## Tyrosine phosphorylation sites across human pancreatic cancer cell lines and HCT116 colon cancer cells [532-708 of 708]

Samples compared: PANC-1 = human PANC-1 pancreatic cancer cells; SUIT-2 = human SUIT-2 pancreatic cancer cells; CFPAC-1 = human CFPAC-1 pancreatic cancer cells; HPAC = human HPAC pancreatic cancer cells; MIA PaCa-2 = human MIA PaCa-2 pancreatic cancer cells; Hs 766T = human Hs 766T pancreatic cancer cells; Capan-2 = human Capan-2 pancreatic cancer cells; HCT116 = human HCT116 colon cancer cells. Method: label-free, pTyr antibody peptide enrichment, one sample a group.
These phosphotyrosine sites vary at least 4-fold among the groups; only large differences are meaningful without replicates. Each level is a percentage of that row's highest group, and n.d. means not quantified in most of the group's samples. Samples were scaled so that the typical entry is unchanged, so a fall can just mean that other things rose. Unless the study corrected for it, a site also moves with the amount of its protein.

gene name,residue,accession,protein name,PANC-1,SUIT-2,CFPAC-1,HPAC,MIA PaCa-2,Hs 766T,Capan-2,HCT116
PSMC1,Y25,P62191,26S proteasome regulatory subunit 4,71,48,n.d.,22,100,31,27,66
PAG1,Y341,Q9NWQ8,Phosphoprotein associated with glycosphingolipid-enriched microdomains 1,n.d.,n.d.,n.d.,100,16,n.d.,n.d.,40
TGFBR2,Y424,P37173,TGF-beta receptor type-2,n.d.,17,n.d.,32,8,100,16,n.d.
ERBIN,Y1164,Q96RT1,Erbin,n.d.,n.d.,18,100,n.d.,n.d.,13,8
FRMD4B,Y870,Q9Y2L6,FERM domain-containing protein 4B,n.d.,n.d.,38,n.d.,n.d.,100,n.d.,10
ROBO1,Y932,Q9Y6N7,Roundabout homolog 1,100,21,n.d.,n.d.,14,n.d.,n.d.,n.d.
EIF3L,Y89,Q9Y262,Eukaryotic translation initiation factor 3 subunit L,66,n.d.,n.d.,18,49,77,19,100
TNS1,Y1358,Q9HBL0,Tensin-1,n.d.,n.d.,n.d.,n.d.,100,n.d.,n.d.,21
SLC12A2,Y956,P55011,Solute carrier family 12 member 2,n.d.,n.d.,n.d.,100,n.d.,7,n.d.,n.d.
SPTBN2,Y1676,O15020,"Spectrin beta chain, non-erythrocytic 2",n.d.,n.d.,n.d.,34,100,12,12,n.d.
KRT19,Y65,P08727,"Keratin, type I cytoskeletal 19",n.d.,15,n.d.,100,19,n.d.,39,n.d.
ELMO2,Y717,Q96JJ3,Engulfment and cell motility protein 2,24,46,n.d.,14,100,14,n.d.,n.d.
CTNND1,Y280,O60716,Catenin delta-1,23,n.d.,35,100,14,n.d.,70,38
RPLP0/RPLP0P6,Y24,P05388,Large ribosomal subunit protein uL10,100,44,n.d.,27,39,11,64,86
MYH9,Y11,P35579,Myosin-9,47,81,34,95,100,87,22,32
IFNGR1,Y457,P15260,Interferon gamma receptor 1,n.d.,n.d.,n.d.,6,n.d.,100,n.d.,n.d.
TMEM192,Y213,Q8IY95,Transmembrane protein 192,11,n.d.,100,26,n.d.,32,74,n.d.
RASA1,Y615,P20936,Ras GTPase-activating protein 1,n.d.,n.d.,68,10,n.d.,27,100,n.d.
TNS3,Y802,Q68CZ2,Tensin-3,100,65,n.d.,36,78,29,19,n.d.
EMD,Y161,P50402,Emerin,45,24,20,11,32,n.d.,24,100
PKP3,Y195,Q9Y446,Plakophilin-3,n.d.,13,n.d.,100,n.d.,8,27,n.d.
GAREM1,Y453,Q9H706,GRB2-associated and regulator of MAPK protein 1,n.d.,n.d.,53,21,n.d.,24,100,n.d.
KRT8,Y282,P05787,"Keratin, type II cytoskeletal 8",10,n.d.,32,100,n.d.,n.d.,20,n.d.
KRT8,Y204,P05787,"Keratin, type II cytoskeletal 8",n.d.,41,26,100,11,n.d.,9,n.d.
PKP3,Y390,Q9Y446,Plakophilin-3,n.d.,100,n.d.,n.d.,14,64,63,n.d.
KRT8,Y143,P05787,"Keratin, type II cytoskeletal 8",n.d.,13,n.d.,100,n.d.,n.d.,n.d.,n.d.
ANTXR2/ANTXR1,Y380,P58335,Anthrax toxin receptor 2,n.d.,16,17,100,n.d.,12,n.d.,n.d.
MYOF,Y458,Q9NZM1,Myoferlin,18,28,100,11,12,58,9,n.d.
AFAP1L2,Y359,Q8N4X5,Actin filament-associated protein 1-like 2,100,n.d.,14,30,15,92,43,75
DSP,Y95,P15924,Desmoplakin,n.d.,n.d.,100,19,n.d.,n.d.,55,n.d.
AFAP1L2,Y537,Q8N4X5,Actin filament-associated protein 1-like 2,50,17,n.d.,16,9,100,42,n.d.
EZR,Y354,P15311,Ezrin,n.d.,16,n.d.,100,9,n.d.,24,85
OCC1,Y42,Q8TAD7,Overexpressed in colon carcinoma 1 protein,n.d.,100,42,11,n.d.,n.d.,n.d.,n.d.
EPHA2,Y735,P29317,Ephrin type-A receptor 2,n.d.,11,100,32,6,48,22,n.d.
LPP,Y300,Q93052,Lipoma-preferred partner,n.d.,66,31,100,88,76,n.d.,20
PKP2,Y12,Q99959,Plakophilin-2,n.d.,60,16,100,79,22,39,17
KCT2,Y263,Q8NC54,Keratinocyte-associated transmembrane protein 2,12,17,n.d.,30,n.d.,100,41,n.d.
ZC3HAV1,Y410,Q7Z2W4,Zinc finger CCCH-type antiviral protein 1,13,48,15,100,4,24,24,n.d.
ABI2,Y213,Q9NYB9,Abl interactor 2,21,n.d.,n.d.,60,58,13,25,100
SPRY4,Y52,Q9C004,Protein sprouty homolog 4,20,n.d.,39,100,n.d.,72,15,73
SH2D3A,Y231,Q9BRG2,SH2 domain-containing protein 3A,n.d.,n.d.,n.d.,10,n.d.,n.d.,100,77
RAB9A,Y107,P51151,Ras-related protein Rab-9A,58,45,14,5,24,n.d.,34,100
ITGA3,Y1028,P26006,Integrin alpha-3,58,17,100,23,32,13,51,35
TNS3,Y584,Q68CZ2,Tensin-3,65,n.d.,n.d.,9,100,38,29,8
GRB2,Y209,P62993,Growth factor receptor-bound protein 2,9,3,15,45,n.d.,100,25,n.d.
NCL,Y462,P19338,Nucleolin,42,30,13,19,n.d.,27,15,100
TNFRSF21,Y460,O75509,Tumor necrosis factor receptor superfamily member 21,n.d.,n.d.,20,100,10,39,10,n.d.
AXL,Y703,P30530,Tyrosine-protein kinase receptor UFO,14,5,24,48,100,21,n.d.,4
CTTN,Y302,Q14247,Src substrate cortactin,n.d.,n.d.,n.d.,100,n.d.,4,6,n.d.
PKM,Y148,P14618,Pyruvate kinase PKM,54,29,47,100,24,34,52,42
PLEKHA5,Y866,Q9HAU0,Pleckstrin homology domain-containing family A member 5,n.d.,23,19,100,n.d.,n.d.,27,14
ACLY,Y682,P53396,ATP-citrate synthase,10,24,37,5,20,17,19,100
STAM2,Y371,O75886,Signal transducing adapter molecule 2,38,27,19,51,31,100,24,n.d.
BAIAP2,Y337,Q9UQB8,BAR/IMD domain-containing adapter protein 2,n.d.,20,60,73,18,n.d.,100,18
HNRNPA2B1,Y347,P22626,Heterogeneous nuclear ribonucleoproteins A2/B1,n.d.,n.d.,30,31,33,16,n.d.,100
HNRNPA2B1,Y331,P22626,Heterogeneous nuclear ribonucleoproteins A2/B1,26,n.d.,33,22,22,9,n.d.,100
CRIP2,Y77,P52943,Cysteine-rich protein 2,100,n.d.,n.d.,n.d.,51,38,n.d.,21
PLIN3,Y95,O60664,Perilipin-3,74,54,30,57,47,22,49,100
MET,Y1356,P08581,Hepatocyte growth factor receptor,n.d.,9,n.d.,100,27,48,n.d.,n.d.
PDLIM1,Y151,O00151,PDZ and LIM domain protein 1,n.d.,n.d.,n.d.,39,17,100,n.d.,n.d.
GARS1,Y453,P41250,Glycine--tRNA ligase,80,14,n.d.,6,31,16,14,100
TRIP6,Y55,Q15654,Thyroid receptor-interacting protein 6,n.d.,n.d.,n.d.,8,100,94,n.d.,n.d.
NPM1,Y29,P06748,Nucleophosmin,71,49,52,n.d.,35,20,n.d.,100
PSMA2,Y101,P25787,Proteasome subunit alpha type-2,56,66,100,19,22,42,94,42
FYN/YES1,Y214,P06241,Tyrosine-protein kinase Fyn,41,100,n.d.,16,75,19,19,46
AKR1B1,Y190,P15121,Aldo-keto reductase family 1 member B1,n.d.,n.d.,n.d.,100,21,n.d.,n.d.,n.d.
GSTP1,Y109,P09211,Glutathione S-transferase P,28,39,39,25,34,n.d.,100,n.d.
HDLBP,Y437,Q00341,Vigilin,13,100,n.d.,25,30,n.d.,n.d.,45
NEDD9,Y177,Q14511,Enhancer of filamentation 1,n.d.,n.d.,12,n.d.,100,24,n.d.,n.d.
TUBB,Y51,P07437,Tubulin beta chain,n.d.,100,24,16,23,21,11,47
NSFL1C,Y167,Q9UNZ2,NSFL1 cofactor p47,32,17,45,47,39,n.d.,100,70
PTK6,Y114,Q13882,Protein-tyrosine kinase 6,14,n.d.,30,100,20,n.d.,73,n.d.
MPZL1,Y263,O95297,Myelin protein zero-like protein 1,62,66,37,42,75,100,14,46
IK,Y114,Q13123,Protein Red,n.d.,n.d.,n.d.,23,n.d.,25,n.d.,100
LDHA,Y10,P00338,L-lactate dehydrogenase A chain,66,85,100,25,41,23,20,36
ERBB2,Y1248,P04626,Receptor tyrosine-protein kinase erbB-2,n.d.,n.d.,35,100,24,n.d.,48,n.d.
BAIAP2,Y505,Q9UQB8,BAR/IMD domain-containing adapter protein 2,23,90,56,67,n.d.,11,100,41
ADD3,Y446,Q9UEY8,Gamma-adducin,n.d.,24,n.d.,100,13,n.d.,n.d.,5
WIPF2,Y74,Q8TF74,WAS/WASL-interacting protein family member 2,23,39,15,62,29,80,17,100
RAB2A,Y3,P61019,Ras-related protein Rab-2A,32,14,22,41,100,26,19,25
ARHGAP32,Y1557,A7KAX9,Rho GTPase-activating protein 32,n.d.,n.d.,25,100,n.d.,15,n.d.,18
PCDHGC3,Y797,Q9UN70,Protocadherin gamma-C3,n.d.,n.d.,n.d.,n.d.,n.d.,100,4,n.d.
AJUBA,Y215,Q96IF1,LIM domain-containing protein ajuba,n.d.,n.d.,n.d.,10,5,100,n.d.,n.d.
PLEKHA6,Y492,Q9Y2H5,Pleckstrin homology domain-containing family A member 6,n.d.,81,100,75,16,n.d.,42,18
FAM20B,Y138,O75063,Glycosaminoglycan xylosylkinase,45,n.d.,100,24,26,19,80,20
DLG1,Y399,Q12959,Disks large homolog 1,23,53,59,100,58,29,49,40
MISP,Y95,Q8IVT2,Mitotic interactor and substrate of PLK1,n.d.,40,n.d.,100,n.d.,4,15,30
ACLY,Y131,P53396,ATP-citrate synthase,n.d.,26,76,n.d.,25,17,40,100
CAVIN2,Y399,O95810,Caveolae-associated protein 2,n.d.,20,n.d.,n.d.,100,40,n.d.,n.d.
COBLL1,Y879,Q53SF7,Cordon-bleu protein-like 1,n.d.,15,n.d.,62,100,55,n.d.,10
PCDHGA12/PCDHGA7/PCDHGA5/…,Y879,O60330,Protocadherin gamma-A12,n.d.,n.d.,8,n.d.,n.d.,100,n.d.,n.d.
TYRO3/MERTK,Y681,Q06418,Tyrosine-protein kinase receptor TYRO3,86,33,11,59,84,100,25,73
NEDD9,Y189,Q14511,Enhancer of filamentation 1,n.d.,n.d.,19,8,100,25,n.d.,n.d.
PRAG1,Y253,Q86YV5,Inactive tyrosine-protein kinase PRAG1,67,21,n.d.,33,100,65,34,34
REPS2,Y558,Q8NFH8,RalBP1-associated Eps domain-containing protein 2,n.d.,n.d.,n.d.,100,22,n.d.,n.d.,11
DCTN2,Y6,Q13561,Dynactin subunit 2,n.d.,n.d.,n.d.,n.d.,100,13,13,71
CD2AP,Y361,Q9Y5K6,CD2-associated protein,20,32,37,100,23,29,47,21
TTYH3,Y439,Q9C0H2,Protein tweety homolog 3,16,10,14,27,19,76,100,3
HARS1,Y115,P12081,"Histidine--tRNA ligase, cytoplasmic",36,100,14,n.d.,n.d.,33,n.d.,43
CTTN,Y265,Q14247,Src substrate cortactin,10,11,n.d.,100,12,11,13,7
CTTN,Y162,Q14247,Src substrate cortactin,n.d.,28,n.d.,100,32,9,28,n.d.
EZR/MSN/RDX,Y270,P15311,Ezrin,n.d.,33,80,38,30,n.d.,6,100
RFFL,Y34,Q8WZ73,E3 ubiquitin-protein ligase rififylin,45,57,51,100,52,15,54,n.d.
AHNAK,Y836,Q09666,Neuroblast differentiation-associated protein AHNAK,11,24,12,100,8,6,14,n.d.
HNRNPA3,Y360,P51991,Heterogeneous nuclear ribonucleoprotein A3,n.d.,n.d.,17,15,14,17,27,100
IRS2,Y542,Q9Y4H2,Insulin receptor substrate 2,n.d.,63,n.d.,100,n.d.,n.d.,14,n.d.
ACTN4,Y212,O43707,Alpha-actinin-4,70,74,n.d.,14,100,93,n.d.,n.d.
FRS2,Y306,Q8WU20,Fibroblast growth factor receptor substrate 2,13,19,28,100,n.d.,11,24,39
H2BC21/H2BC3/H2BC17/…,Y41,Q16778,Histone H2B type 2-E,n.d.,23,n.d.,7,10,24,20,100
LAT2,Y136,Q9GZY6,Linker for activation of T-cells family member 2,n.d.,16,n.d.,n.d.,n.d.,n.d.,100,n.d.
EIF4A3,Y202,P38919,Eukaryotic initiation factor 4A-III,n.d.,n.d.,n.d.,n.d.,9,n.d.,n.d.,100
ABL1,Y185,P00519,Tyrosine-protein kinase ABL1,26,51,37,17,100,24,22,80
USP6NL,Y764,Q92738,USP6 N-terminal-like protein,23,30,n.d.,100,33,26,48,28
RAB8B/RAB8A,Y5,Q92930,Ras-related protein Rab-8B,47,75,64,28,41,24,54,100
NDUFB6,Y95,O95139,NADH dehydrogenase [ubiquinone] 1 beta subcomplex subunit 6,100,n.d.,n.d.,n.d.,n.d.,n.d.,n.d.,8
TXNRD1,Y281,Q16881,"Thioredoxin reductase 1, cytoplasmic",98,100,25,12,63,83,33,55
SRCIN1,Y264,Q9C0H9,SRC kinase signaling inhibitor 1,n.d.,n.d.,n.d.,19,9,n.d.,100,58
MAGOH/MAGOHB,Y40,P61326,Protein mago nashi homolog,75,100,n.d.,n.d.,31,16,n.d.,n.d.
PRAG1,Y159,Q86YV5,Inactive tyrosine-protein kinase PRAG1,52,n.d.,n.d.,100,70,21,n.d.,17
RPS10,Y82,P46783,Small ribosomal subunit protein eS10,41,n.d.,100,82,19,40,83,n.d.
CTTN,Y141,Q14247,Src substrate cortactin,14,18,n.d.,100,16,15,27,13
PYGB,Y204,P11216,"Glycogen phosphorylase, brain form",66,n.d.,100,n.d.,n.d.,n.d.,n.d.,19
ELMO2,Y719,Q96JJ3,Engulfment and cell motility protein 2,35,22,n.d.,7,100,14,n.d.,9
SCRIB,Y1279,Q14160-2,Protein scribble homolog,n.d.,27,n.d.,100,22,n.d.,n.d.,n.d.
CAV1,Y42,Q03135,Caveolin-1,52,n.d.,44,36,100,n.d.,19,n.d.
IRS2,Y766,Q9Y4H2,Insulin receptor substrate 2,n.d.,22,n.d.,100,n.d.,n.d.,n.d.,n.d.
AFAP1L2,Y307,Q8N4X5,Actin filament-associated protein 1-like 2,64,n.d.,n.d.,24,n.d.,100,n.d.,n.d.
SH2D4A,Y131,Q9H788,SH2 domain-containing protein 4A,n.d.,n.d.,n.d.,100,10,8,n.d.,25
FLNB,Y1687,O75369,Filamin-B,12,88,33,16,100,66,31,n.d.
YES1,Y159,P07947,Tyrosine-protein kinase Yes,51,100,n.d.,12,50,25,28,74
SON,Y935,P18583,Protein SON,n.d.,n.d.,8,6,n.d.,n.d.,n.d.,100
GSTP1,Y8,P09211,Glutathione S-transferase P,44,100,63,23,57,n.d.,87,25
PLEKHA5,Y398,Q9HAU0,Pleckstrin homology domain-containing family A member 5,n.d.,n.d.,n.d.,100,n.d.,n.d.,9,n.d.
DBI,Y29,P07108,Acyl-CoA-binding protein,24,91,100,19,n.d.,n.d.,14,n.d.
DOCK9,Y1237,Q9BZ29,Dedicator of cytokinesis protein 9,n.d.,19,n.d.,100,n.d.,40,n.d.,n.d.
LSR,Y586,Q86X29,Lipolysis-stimulated lipoprotein receptor,n.d.,n.d.,23,100,n.d.,n.d.,19,6
EIF3C/EIF3CL,Y881,Q99613,Eukaryotic translation initiation factor 3 subunit C,29,34,18,n.d.,31,n.d.,19,100
FAT1,Y4242,Q14517,Protocadherin Fat 1,25,60,25,100,26,63,53,53
IRS2,Y653,Q9Y4H2,Insulin receptor substrate 2,n.d.,51,n.d.,100,n.d.,n.d.,18,n.d.
KIAA1217,Y397,Q5T5P2,Sickle tail protein homolog,n.d.,n.d.,n.d.,n.d.,29,100,43,14
CYSTM1,Y64,Q9H1C7,Cysteine-rich and transmembrane domain-containing protein 1,17,15,23,100,21,16,31,11
PSMA6,Y103,P60900,Proteasome subunit alpha type-6,90,100,n.d.,n.d.,41,20,n.d.,58
PIK3R1,Y580,P27986,Phosphatidylinositol 3-kinase regulatory subunit alpha,49,48,67,100,44,45,32,14
DDX3X,Y104,O00571,ATP-dependent RNA helicase DDX3X,26,n.d.,17,58,30,38,26,100
KIRREL1,Y701,Q96J84,Kin of IRRE-like protein 1,n.d.,26,n.d.,5,19,100,22,n.d.
APLP2,Y757,Q06481,Amyloid beta precursor like protein 2,n.d.,17,28,43,11,100,36,n.d.
KIRREL1,Y738,Q96J84,Kin of IRRE-like protein 1,8,13,11,7,16,100,23,6
TES,Y251,Q9UGI8,Testin,n.d.,n.d.,n.d.,n.d.,16,100,55,24
AFAP1,Y491,Q8N556,Actin filament-associated protein 1,n.d.,n.d.,n.d.,18,n.d.,100,n.d.,n.d.
HNRNPA1,Y167,P09651,Heterogeneous nuclear ribonucleoprotein A1,27,15,22,9,38,39,30,100
GOLIM4,Y673,O00461,Golgi integral membrane protein 4,100,n.d.,n.d.,n.d.,n.d.,20,64,n.d.
VIM,Y61,P08670,Vimentin,99,100,18,n.d.,36,n.d.,n.d.,n.d.
PLEC,Y4155,Q15149,Plectin,17,14,14,n.d.,40,100,16,21
EPHB6,Y669,O15197,Ephrin type-B receptor 6,10,n.d.,n.d.,100,28,n.d.,17,n.d.
PTK2,Y925,Q05397,Focal adhesion kinase 1,n.d.,n.d.,n.d.,22,100,83,25,n.d.
IQGAP1,Y654,P46940,Ras GTPase-activating-like protein IQGAP1,49,57,n.d.,16,100,54,28,29
TAOK1,Y610,Q7L7X3,Serine/threonine-protein kinase TAO1,100,n.d.,21,n.d.,36,33,n.d.,n.d.
SPTBN1,Y1171,Q01082,"Spectrin beta chain, non-erythrocytic 1",100,93,n.d.,21,67,n.d.,18,n.d.
TNS1,Y1430,Q9HBL0,Tensin-1,n.d.,n.d.,n.d.,n.d.,n.d.,100,n.d.,12
RAPGEF1,Y329,Q13905,Rap guanine nucleotide exchange factor 1,31,n.d.,n.d.,n.d.,66,100,17,n.d.
USP6NL,Y804,Q92738,USP6 N-terminal-like protein,n.d.,n.d.,21,100,n.d.,n.d.,n.d.,n.d.
ACTB/ACTG1,Y294,P60709,"Actin, cytoplasmic 1",51,99,100,62,33,16,n.d.,64
LMO7,Y1142,Q8WWI1,LIM domain only protein 7,n.d.,n.d.,14,100,n.d.,15,29,n.d.
PACS1,Y251,Q6VY07,Phosphofurin acidic cluster sorting protein 1,n.d.,89,48,37,100,45,28,19
FLNC,Y2683,Q14315,Filamin-C,n.d.,n.d.,n.d.,n.d.,100,19,n.d.,n.d.
SLC25A5,Y191,P05141,ADP/ATP translocase 2,57,32,81,21,50,n.d.,100,43
TRIOBP,Y2325,Q9H2D6,TRIO and F-actin-binding protein,n.d.,n.d.,n.d.,100,n.d.,24,n.d.,30
PSMA2,Y76,P25787,Proteasome subunit alpha type-2,n.d.,82,100,31,n.d.,18,31,n.d.
ERBB2,Y877,P04626,Receptor tyrosine-protein kinase erbB-2,28,100,57,76,n.d.,22,84,50
TJP2,Y428,Q9UDY2,Tight junction protein 2,n.d.,n.d.,n.d.,100,n.d.,5,19,7
RPS21,Y53,P63220,Small ribosomal subunit protein eS21,n.d.,n.d.,n.d.,n.d.,14,100,n.d.,n.d.
NECTIN3,Y486,Q9NQS3,Nectin-3,n.d.,18,35,22,22,100,15,15
PLCG1,Y1253,P19174,"1-phosphatidylinositol 4,5-bisphosphate phosphodiesterase gamma-1",n.d.,9,n.d.,25,20,100,n.d.,n.d.
PLD3,Y7,Q8IV08,5'-3' exonuclease PLD3,n.d.,n.d.,25,100,63,74,28,15
PABPC1/PABPC3,Y364,P11940,Polyadenylate-binding protein 1,n.d.,63,n.d.,65,100,n.d.,24,100
PARD3,Y1310,Q8TEW0,Partitioning defective 3 homolog,20,n.d.,100,82,n.d.,8,73,90
MPZL2,Y210,O60487,Myelin protein zero-like protein 2,n.d.,n.d.,100,61,n.d.,14,58,n.d.